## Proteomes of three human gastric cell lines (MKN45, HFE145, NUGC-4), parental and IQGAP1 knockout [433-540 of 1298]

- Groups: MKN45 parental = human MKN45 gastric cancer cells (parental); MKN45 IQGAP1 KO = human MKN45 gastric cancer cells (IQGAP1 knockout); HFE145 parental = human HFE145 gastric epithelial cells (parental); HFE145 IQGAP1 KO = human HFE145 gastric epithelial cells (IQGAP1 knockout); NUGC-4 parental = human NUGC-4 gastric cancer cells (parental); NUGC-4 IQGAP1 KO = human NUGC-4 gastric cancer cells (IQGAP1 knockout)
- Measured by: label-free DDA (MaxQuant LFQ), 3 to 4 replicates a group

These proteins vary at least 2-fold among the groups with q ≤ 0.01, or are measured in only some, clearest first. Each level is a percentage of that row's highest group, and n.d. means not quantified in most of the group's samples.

- EGFR | MKN45 parental = 54, MKN45 IQGAP1 KO = 76, HFE145 parental = 92, HFE145 IQGAP1 KO = 100, NUGC-4 parental = 26, NUGC-4 IQGAP1 KO = 41
- MCU | MKN45 parental = 88, MKN45 IQGAP1 KO = 100, HFE145 parental = 10, HFE145 IQGAP1 KO = n.d., NUGC-4 parental = 39, NUGC-4 IQGAP1 KO = 10
- TMEM205 | MKN45 parental = 100, MKN45 IQGAP1 KO = 98, HFE145 parental = 27, HFE145 IQGAP1 KO = 23, NUGC-4 parental = 37, NUGC-4 IQGAP1 KO = 23
- CTSD | MKN45 parental = 18, MKN45 IQGAP1 KO = 29, HFE145 parental = 64, HFE145 IQGAP1 KO = 100, NUGC-4 parental = 76, NUGC-4 IQGAP1 KO = 74
- GPX8 | MKN45 parental = n.d., MKN45 IQGAP1 KO = 39, HFE145 parental = 100, HFE145 IQGAP1 KO = 67, NUGC-4 parental = 15, NUGC-4 IQGAP1 KO = n.d.
- EEA1 | MKN45 parental = 20, MKN45 IQGAP1 KO = 23, HFE145 parental = 45, HFE145 IQGAP1 KO = 59, NUGC-4 parental = 92, NUGC-4 IQGAP1 KO = 100
- NCEH1 | MKN45 parental = 100, MKN45 IQGAP1 KO = 83, HFE145 parental = 57, HFE145 IQGAP1 KO = 28, NUGC-4 parental = 58, NUGC-4 IQGAP1 KO = 33
- GNA11 | MKN45 parental = 34, MKN45 IQGAP1 KO = n.d., HFE145 parental = 100, HFE145 IQGAP1 KO = 75, NUGC-4 parental = 19, NUGC-4 IQGAP1 KO = 40
- SPR | MKN45 parental = 100, MKN45 IQGAP1 KO = 87, HFE145 parental = 29, HFE145 IQGAP1 KO = n.d., NUGC-4 parental = 66, NUGC-4 IQGAP1 KO = 94
- TAOK3 | MKN45 parental = 38, MKN45 IQGAP1 KO = 37, HFE145 parental = 96, HFE145 IQGAP1 KO = 100, NUGC-4 parental = 28, NUGC-4 IQGAP1 KO = 41
- ABHD11 | MKN45 parental = 49, MKN45 IQGAP1 KO = 71, HFE145 parental = 24, HFE145 IQGAP1 KO = 21, NUGC-4 parental = 100, NUGC-4 IQGAP1 KO = 68
- CTNNA2 | MKN45 parental = 70, MKN45 IQGAP1 KO = 63, HFE145 parental = 66, HFE145 IQGAP1 KO = 100, NUGC-4 parental = 22, NUGC-4 IQGAP1 KO = 46
- ACACA | MKN45 parental = 100, MKN45 IQGAP1 KO = 81, HFE145 parental = 27, HFE145 IQGAP1 KO = 20, NUGC-4 parental = 76, NUGC-4 IQGAP1 KO = 79
- NDUFB10 | MKN45 parental = 50, MKN45 IQGAP1 KO = 44, HFE145 parental = 29, HFE145 IQGAP1 KO = 12, NUGC-4 parental = 100, NUGC-4 IQGAP1 KO = 50
- CHCHD3 | MKN45 parental = 69, MKN45 IQGAP1 KO = 60, HFE145 parental = 42, HFE145 IQGAP1 KO = 20, NUGC-4 parental = 100, NUGC-4 IQGAP1 KO = 74
- CSRP1 | MKN45 parental = 22, MKN45 IQGAP1 KO = 36, HFE145 parental = 100, HFE145 IQGAP1 KO = 86, NUGC-4 parental = 32, NUGC-4 IQGAP1 KO = 42
- ACAT2 | MKN45 parental = 19, MKN45 IQGAP1 KO = n.d., HFE145 parental = 68, HFE145 IQGAP1 KO = 100, NUGC-4 parental = 22, NUGC-4 IQGAP1 KO = 43
- ATP5PO | MKN45 parental = 55, MKN45 IQGAP1 KO = 51, HFE145 parental = 30, HFE145 IQGAP1 KO = 22, NUGC-4 parental = 100, NUGC-4 IQGAP1 KO = 71
- HK1 | MKN45 parental = 17, MKN45 IQGAP1 KO = 22, HFE145 parental = 100, HFE145 IQGAP1 KO = 55, NUGC-4 parental = 49, NUGC-4 IQGAP1 KO = 13
- ALDH3A1 | MKN45 parental = 22, MKN45 IQGAP1 KO = 30, HFE145 parental = n.d., HFE145 IQGAP1 KO = n.d., NUGC-4 parental = 100, NUGC-4 IQGAP1 KO = 78
- MTDH | MKN45 parental = 39, MKN45 IQGAP1 KO = 52, HFE145 parental = 25, HFE145 IQGAP1 KO = 24, NUGC-4 parental = 100, NUGC-4 IQGAP1 KO = 76
- RRBP1 | MKN45 parental = 42, MKN45 IQGAP1 KO = 26, HFE145 parental = 71, HFE145 IQGAP1 KO = 53, NUGC-4 parental = 100, NUGC-4 IQGAP1 KO = 75
- ITGA6 | MKN45 parental = 47, MKN45 IQGAP1 KO = 61, HFE145 parental = 31, HFE145 IQGAP1 KO = 26, NUGC-4 parental = 70, NUGC-4 IQGAP1 KO = 100
- NDUFA4 | MKN45 parental = 73, MKN45 IQGAP1 KO = 43, HFE145 parental = 27, HFE145 IQGAP1 KO = 16, NUGC-4 parental = 100, NUGC-4 IQGAP1 KO = 56
- KARS1 | MKN45 parental = 100, MKN45 IQGAP1 KO = 65, HFE145 parental = 35, HFE145 IQGAP1 KO = 24, NUGC-4 parental = 41, NUGC-4 IQGAP1 KO = 49
- FLOT2 | MKN45 parental = 21, MKN45 IQGAP1 KO = 23, HFE145 parental = 55, HFE145 IQGAP1 KO = 100, NUGC-4 parental = 30, NUGC-4 IQGAP1 KO = 34
- COA3 | MKN45 parental = 100, MKN45 IQGAP1 KO = 82, HFE145 parental = 11, HFE145 IQGAP1 KO = n.d., NUGC-4 parental = 54, NUGC-4 IQGAP1 KO = 33
- RNH1 | MKN45 parental = 12, MKN45 IQGAP1 KO = 14, HFE145 parental = 100, HFE145 IQGAP1 KO = 64, NUGC-4 parental = 26, NUGC-4 IQGAP1 KO = 14
- CYC1 | MKN45 parental = 64, MKN45 IQGAP1 KO = 63, HFE145 parental = 25, HFE145 IQGAP1 KO = 12, NUGC-4 parental = 100, NUGC-4 IQGAP1 KO = 53
- RDH11 | MKN45 parental = 91, MKN45 IQGAP1 KO = 100, HFE145 parental = 40, HFE145 IQGAP1 KO = 27, NUGC-4 parental = 79, NUGC-4 IQGAP1 KO = 51
- RAB13 | MKN45 parental = 30, MKN45 IQGAP1 KO = 35, HFE145 parental = 100, HFE145 IQGAP1 KO = 89, NUGC-4 parental = 22, NUGC-4 IQGAP1 KO = 31
- CDK2 | MKN45 parental = 36, MKN45 IQGAP1 KO = 24, HFE145 parental = 100, HFE145 IQGAP1 KO = 75, NUGC-4 parental = 28, NUGC-4 IQGAP1 KO = 37
- GRHPR | MKN45 parental = 23, MKN45 IQGAP1 KO = 24, HFE145 parental = 29, HFE145 IQGAP1 KO = n.d., NUGC-4 parental = 100, NUGC-4 IQGAP1 KO = 76
- SYNGR2 | MKN45 parental = 41, MKN45 IQGAP1 KO = 46, HFE145 parental = 27, HFE145 IQGAP1 KO = 21, NUGC-4 parental = 100, NUGC-4 IQGAP1 KO = 53
- BAIAP2 | MKN45 parental = 27, MKN45 IQGAP1 KO = 29, HFE145 parental = 51, HFE145 IQGAP1 KO = 100, NUGC-4 parental = 36, NUGC-4 IQGAP1 KO = 62
- ATP6V1B2 | MKN45 parental = 38, MKN45 IQGAP1 KO = 37, HFE145 parental = 95, HFE145 IQGAP1 KO = 100, NUGC-4 parental = 81, NUGC-4 IQGAP1 KO = 73
- CLPTM1L | MKN45 parental = 100, MKN45 IQGAP1 KO = 86, HFE145 parental = 38, HFE145 IQGAP1 KO = 20, NUGC-4 parental = 42, NUGC-4 IQGAP1 KO = 19
- RPSA | MKN45 parental = 54, MKN45 IQGAP1 KO = 54, HFE145 parental = 76, HFE145 IQGAP1 KO = 100, NUGC-4 parental = 28, NUGC-4 IQGAP1 KO = 34
- NDUFS3 | MKN45 parental = 58, MKN45 IQGAP1 KO = 52, HFE145 parental = 39, HFE145 IQGAP1 KO = 21, NUGC-4 parental = 100, NUGC-4 IQGAP1 KO = 67
- HSPA5 | MKN45 parental = 46, MKN45 IQGAP1 KO = 46, HFE145 parental = 25, HFE145 IQGAP1 KO = 24, NUGC-4 parental = 100, NUGC-4 IQGAP1 KO = 73
- SEC24B | MKN45 parental = 83, MKN45 IQGAP1 KO = 100, HFE145 parental = 32, HFE145 IQGAP1 KO = 27, NUGC-4 parental = 12, NUGC-4 IQGAP1 KO = 19
- ATP5F1B | MKN45 parental = 65, MKN45 IQGAP1 KO = 57, HFE145 parental = 32, HFE145 IQGAP1 KO = 23, NUGC-4 parental = 100, NUGC-4 IQGAP1 KO = 74
- PSMD2 | MKN45 parental = 43, MKN45 IQGAP1 KO = 45, HFE145 parental = 75, HFE145 IQGAP1 KO = 100, NUGC-4 parental = 26, NUGC-4 IQGAP1 KO = 40
- EXOC1 | MKN45 parental = 32, MKN45 IQGAP1 KO = 33, HFE145 parental = 84, HFE145 IQGAP1 KO = 100, NUGC-4 parental = 26, NUGC-4 IQGAP1 KO = 23
- SLC12A7 | MKN45 parental = 100, MKN45 IQGAP1 KO = 100, HFE145 parental = n.d., HFE145 IQGAP1 KO = n.d., NUGC-4 parental = 28, NUGC-4 IQGAP1 KO = 29
- CMPK1 | MKN45 parental = 33, MKN45 IQGAP1 KO = 39, HFE145 parental = 30, HFE145 IQGAP1 KO = 31, NUGC-4 parental = 79, NUGC-4 IQGAP1 KO = 100
- OAT | MKN45 parental = 100, MKN45 IQGAP1 KO = 79, HFE145 parental = 27, HFE145 IQGAP1 KO = 17, NUGC-4 parental = 56, NUGC-4 IQGAP1 KO = 35
- RANBP1 | MKN45 parental = 28, MKN45 IQGAP1 KO = 34, HFE145 parental = 87, HFE145 IQGAP1 KO = 100, NUGC-4 parental = 21, NUGC-4 IQGAP1 KO = 22
- SACM1L | MKN45 parental = 59, MKN45 IQGAP1 KO = 64, HFE145 parental = 33, HFE145 IQGAP1 KO = 22, NUGC-4 parental = 100, NUGC-4 IQGAP1 KO = 75
- GOLGB1 | MKN45 parental = 41, MKN45 IQGAP1 KO = 41, HFE145 parental = 10, HFE145 IQGAP1 KO = 14, NUGC-4 parental = 100, NUGC-4 IQGAP1 KO = 68
- SFXN1 | MKN45 parental = 100, MKN45 IQGAP1 KO = 89, HFE145 parental = 33, HFE145 IQGAP1 KO = 24, NUGC-4 parental = 84, NUGC-4 IQGAP1 KO = 55
- LGALS4 | MKN45 parental = 38, MKN45 IQGAP1 KO = 47, HFE145 parental = n.d., HFE145 IQGAP1 KO = n.d., NUGC-4 parental = 91, NUGC-4 IQGAP1 KO = 100
- KLC1 | MKN45 parental = 46, MKN45 IQGAP1 KO = 40, HFE145 parental = 95, HFE145 IQGAP1 KO = 100, NUGC-4 parental = 24, NUGC-4 IQGAP1 KO = n.d.
- EML4 | MKN45 parental = 26, MKN45 IQGAP1 KO = 24, HFE145 parental = 52, HFE145 IQGAP1 KO = 59, NUGC-4 parental = 77, NUGC-4 IQGAP1 KO = 100
- ASPH | MKN45 parental = 36, MKN45 IQGAP1 KO = 48, HFE145 parental = 45, HFE145 IQGAP1 KO = 27, NUGC-4 parental = 100, NUGC-4 IQGAP1 KO = 59
- HLA-C | MKN45 parental = 15, MKN45 IQGAP1 KO = 24, HFE145 parental = 100, HFE145 IQGAP1 KO = 42, NUGC-4 parental = n.d., NUGC-4 IQGAP1 KO = n.d.
- CD81 | MKN45 parental = 40, MKN45 IQGAP1 KO = 30, HFE145 parental = 100, HFE145 IQGAP1 KO = 88, NUGC-4 parental = 24, NUGC-4 IQGAP1 KO = 32
- FLOT1 | MKN45 parental = 22, MKN45 IQGAP1 KO = 26, HFE145 parental = 55, HFE145 IQGAP1 KO = 100, NUGC-4 parental = 33, NUGC-4 IQGAP1 KO = 32
- CCT2 | MKN45 parental = 100, MKN45 IQGAP1 KO = 83, HFE145 parental = 52, HFE145 IQGAP1 KO = 62, NUGC-4 parental = 31, NUGC-4 IQGAP1 KO = 42
- CCDC124 | MKN45 parental = 60, MKN45 IQGAP1 KO = 53, HFE145 parental = 100, HFE145 IQGAP1 KO = 76, NUGC-4 parental = 29, NUGC-4 IQGAP1 KO = 35
- GNS | MKN45 parental = 22, MKN45 IQGAP1 KO = 38, HFE145 parental = 100, HFE145 IQGAP1 KO = 72, NUGC-4 parental = 19, NUGC-4 IQGAP1 KO = 30
- EIF4H | MKN45 parental = 74, MKN45 IQGAP1 KO = 72, HFE145 parental = 91, HFE145 IQGAP1 KO = 100, NUGC-4 parental = 39, NUGC-4 IQGAP1 KO = 32
- ARL6IP5 | MKN45 parental = 34, MKN45 IQGAP1 KO = 80, HFE145 parental = 42, HFE145 IQGAP1 KO = 23, NUGC-4 parental = 100, NUGC-4 IQGAP1 KO = 51
- TAP1 | MKN45 parental = 90, MKN45 IQGAP1 KO = 100, HFE145 parental = 55, HFE145 IQGAP1 KO = 25, NUGC-4 parental = 53, NUGC-4 IQGAP1 KO = 29
- TUBA1B | MKN45 parental = 55, MKN45 IQGAP1 KO = 51, HFE145 parental = 97, HFE145 IQGAP1 KO = 100, NUGC-4 parental = 30, NUGC-4 IQGAP1 KO = 47
- DLST | MKN45 parental = 49, MKN45 IQGAP1 KO = 50, HFE145 parental = 26, HFE145 IQGAP1 KO = 12, NUGC-4 parental = 100, NUGC-4 IQGAP1 KO = 74
- CISD2 | MKN45 parental = 72, MKN45 IQGAP1 KO = 100, HFE145 parental = 31, HFE145 IQGAP1 KO = 31, NUGC-4 parental = 35, NUGC-4 IQGAP1 KO = 26
- ALDOA | MKN45 parental = 47, MKN45 IQGAP1 KO = 46, HFE145 parental = 63, HFE145 IQGAP1 KO = 100, NUGC-4 parental = 29, NUGC-4 IQGAP1 KO = 29
- PPP1CC | MKN45 parental = 51, MKN45 IQGAP1 KO = 49, HFE145 parental = 78, HFE145 IQGAP1 KO = 100, NUGC-4 parental = 23, NUGC-4 IQGAP1 KO = 45
- NACA | MKN45 parental = 63, MKN45 IQGAP1 KO = 63, HFE145 parental = 100, HFE145 IQGAP1 KO = 89, NUGC-4 parental = 28, NUGC-4 IQGAP1 KO = 30
- NAA25 | MKN45 parental = 41, MKN45 IQGAP1 KO = 46, HFE145 parental = 100, HFE145 IQGAP1 KO = 75, NUGC-4 parental = 32, NUGC-4 IQGAP1 KO = 15
- RDH10 | MKN45 parental = 29, MKN45 IQGAP1 KO = 22, HFE145 parental = n.d., HFE145 IQGAP1 KO = n.d., NUGC-4 parental = 100, NUGC-4 IQGAP1 KO = 58
- PAFAH1B1 | MKN45 parental = 29, MKN45 IQGAP1 KO = 36, HFE145 parental = 78, HFE145 IQGAP1 KO = 100, NUGC-4 parental = 41, NUGC-4 IQGAP1 KO = 38
- FKBP15 | MKN45 parental = 31, MKN45 IQGAP1 KO = 28, HFE145 parental = 67, HFE145 IQGAP1 KO = 100, NUGC-4 parental = 71, NUGC-4 IQGAP1 KO = 74
- ISG15 | MKN45 parental = n.d., MKN45 IQGAP1 KO = n.d., HFE145 parental = 100, HFE145 IQGAP1 KO = 18, NUGC-4 parental = 8, NUGC-4 IQGAP1 KO = n.d.
- S100A13 | MKN45 parental = 29, MKN45 IQGAP1 KO = 20, HFE145 parental = 69, HFE145 IQGAP1 KO = 100, NUGC-4 parental = 40, NUGC-4 IQGAP1 KO = 44
- COASY | MKN45 parental = 25, MKN45 IQGAP1 KO = 38, HFE145 parental = 28, HFE145 IQGAP1 KO = 27, NUGC-4 parental = 75, NUGC-4 IQGAP1 KO = 100
- NDUFA8 | MKN45 parental = 48, MKN45 IQGAP1 KO = 56, HFE145 parental = 29, HFE145 IQGAP1 KO = 16, NUGC-4 parental = 100, NUGC-4 IQGAP1 KO = 61
- GOSR1 | MKN45 parental = 64, MKN45 IQGAP1 KO = 69, HFE145 parental = 37, HFE145 IQGAP1 KO = 26, NUGC-4 parental = 100, NUGC-4 IQGAP1 KO = 80
- AP2B1 | MKN45 parental = 35, MKN45 IQGAP1 KO = 37, HFE145 parental = 89, HFE145 IQGAP1 KO = 100, NUGC-4 parental = 41, NUGC-4 IQGAP1 KO = 40
- DYNC1LI1 | MKN45 parental = 45, MKN45 IQGAP1 KO = 47, HFE145 parental = 100, HFE145 IQGAP1 KO = 74, NUGC-4 parental = 38, NUGC-4 IQGAP1 KO = 30
- ABCB7 | MKN45 parental = 88, MKN45 IQGAP1 KO = 100, HFE145 parental = 12, HFE145 IQGAP1 KO = n.d., NUGC-4 parental = 46, NUGC-4 IQGAP1 KO = 21
- CAD | MKN45 parental = 33, MKN45 IQGAP1 KO = 39, HFE145 parental = 100, HFE145 IQGAP1 KO = 73, NUGC-4 parental = 65, NUGC-4 IQGAP1 KO = 94
- ATP5MK | MKN45 parental = 63, MKN45 IQGAP1 KO = 51, HFE145 parental = 30, HFE145 IQGAP1 KO = 20, NUGC-4 parental = 100, NUGC-4 IQGAP1 KO = 67
- CHCHD6 | MKN45 parental = 100, MKN45 IQGAP1 KO = 96, HFE145 parental = 23, HFE145 IQGAP1 KO = 23, NUGC-4 parental = 39, NUGC-4 IQGAP1 KO = n.d.
- GNAS | MKN45 parental = 56, MKN45 IQGAP1 KO = 81, HFE145 parental = 92, HFE145 IQGAP1 KO = 100, NUGC-4 parental = 26, NUGC-4 IQGAP1 KO = 47
- UQCRC1 | MKN45 parental = 68, MKN45 IQGAP1 KO = 67, HFE145 parental = 39, HFE145 IQGAP1 KO = 25, NUGC-4 parental = 100, NUGC-4 IQGAP1 KO = 78
- TMTC3 | MKN45 parental = 54, MKN45 IQGAP1 KO = 54, HFE145 parental = 100, HFE145 IQGAP1 KO = 89, NUGC-4 parental = 52, NUGC-4 IQGAP1 KO = 28
- RAB14 | MKN45 parental = 38, MKN45 IQGAP1 KO = 37, HFE145 parental = 48, HFE145 IQGAP1 KO = 57, NUGC-4 parental = 100, NUGC-4 IQGAP1 KO = 92
- ATL2 | MKN45 parental = 42, MKN45 IQGAP1 KO = 37, HFE145 parental = 37, HFE145 IQGAP1 KO = 34, NUGC-4 parental = 100, NUGC-4 IQGAP1 KO = 94
- ATP5F1A | MKN45 parental = 60, MKN45 IQGAP1 KO = 57, HFE145 parental = 33, HFE145 IQGAP1 KO = 23, NUGC-4 parental = 100, NUGC-4 IQGAP1 KO = 59
- A2ML1 | MKN45 parental = n.d., MKN45 IQGAP1 KO = n.d., HFE145 parental = n.d., HFE145 IQGAP1 KO = 23, NUGC-4 parental = 100, NUGC-4 IQGAP1 KO = 57
- DST | MKN45 parental = 24, MKN45 IQGAP1 KO = 30, HFE145 parental = 100, HFE145 IQGAP1 KO = 91, NUGC-4 parental = n.d., NUGC-4 IQGAP1 KO = n.d.
- TAGLN2 | MKN45 parental = 31, MKN45 IQGAP1 KO = 41, HFE145 parental = 100, HFE145 IQGAP1 KO = 97, NUGC-4 parental = 36, NUGC-4 IQGAP1 KO = 65
- COX7A2L | MKN45 parental = 43, MKN45 IQGAP1 KO = 44, HFE145 parental = 40, HFE145 IQGAP1 KO = 26, NUGC-4 parental = 100, NUGC-4 IQGAP1 KO = 88
- NMT1 | MKN45 parental = 31, MKN45 IQGAP1 KO = 36, HFE145 parental = 91, HFE145 IQGAP1 KO = 100, NUGC-4 parental = 24, NUGC-4 IQGAP1 KO = 32
- LSS | MKN45 parental = 35, MKN45 IQGAP1 KO = 27, HFE145 parental = 32, HFE145 IQGAP1 KO = 35, NUGC-4 parental = 100, NUGC-4 IQGAP1 KO = 74
- CERS6 | MKN45 parental = n.d., MKN45 IQGAP1 KO = 23, HFE145 parental = n.d., HFE145 IQGAP1 KO = n.d., NUGC-4 parental = 100, NUGC-4 IQGAP1 KO = 41
- ANXA2/ANXA2P2 | MKN45 parental = 42, MKN45 IQGAP1 KO = 86, HFE145 parental = 92, HFE145 IQGAP1 KO = 100, NUGC-4 parental = 27, NUGC-4 IQGAP1 KO = 33
- STK24 | MKN45 parental = 77, MKN45 IQGAP1 KO = 100, HFE145 parental = 55, HFE145 IQGAP1 KO = 54, NUGC-4 parental = 26, NUGC-4 IQGAP1 KO = 47
- PGRMC1 | MKN45 parental = 84, MKN45 IQGAP1 KO = 100, HFE145 parental = 29, HFE145 IQGAP1 KO = 28, NUGC-4 parental = 47, NUGC-4 IQGAP1 KO = 40
- ATP2C1 | MKN45 parental = 60, MKN45 IQGAP1 KO = 100, HFE145 parental = 17, HFE145 IQGAP1 KO = 19, NUGC-4 parental = 92, NUGC-4 IQGAP1 KO = 54
- SORD | MKN45 parental = 74, MKN45 IQGAP1 KO = 100, HFE145 parental = 30, HFE145 IQGAP1 KO = 34, NUGC-4 parental = 46, NUGC-4 IQGAP1 KO = 47
- TCP1 | MKN45 parental = 58, MKN45 IQGAP1 KO = 51, HFE145 parental = 67, HFE145 IQGAP1 KO = 100, NUGC-4 parental = 29, NUGC-4 IQGAP1 KO = 39
- EIF5A/EIF5AL1 | MKN45 parental = 53, MKN45 IQGAP1 KO = 56, HFE145 parental = 89, HFE145 IQGAP1 KO = 100, NUGC-4 parental = 34, NUGC-4 IQGAP1 KO = 33
- CS | MKN45 parental = 81, MKN45 IQGAP1 KO = 68, HFE145 parental = 37, HFE145 IQGAP1 KO = 27, NUGC-4 parental = 100, NUGC-4 IQGAP1 KO = 55
- TSPO | MKN45 parental = 32, MKN45 IQGAP1 KO = 38, HFE145 parental = 11, HFE145 IQGAP1 KO = 13, NUGC-4 parental = 100, NUGC-4 IQGAP1 KO = 43
- CFL1 | MKN45 parental = 37, MKN45 IQGAP1 KO = 45, HFE145 parental = 83, HFE145 IQGAP1 KO = 100, NUGC-4 parental = 31, NUGC-4 IQGAP1 KO = 66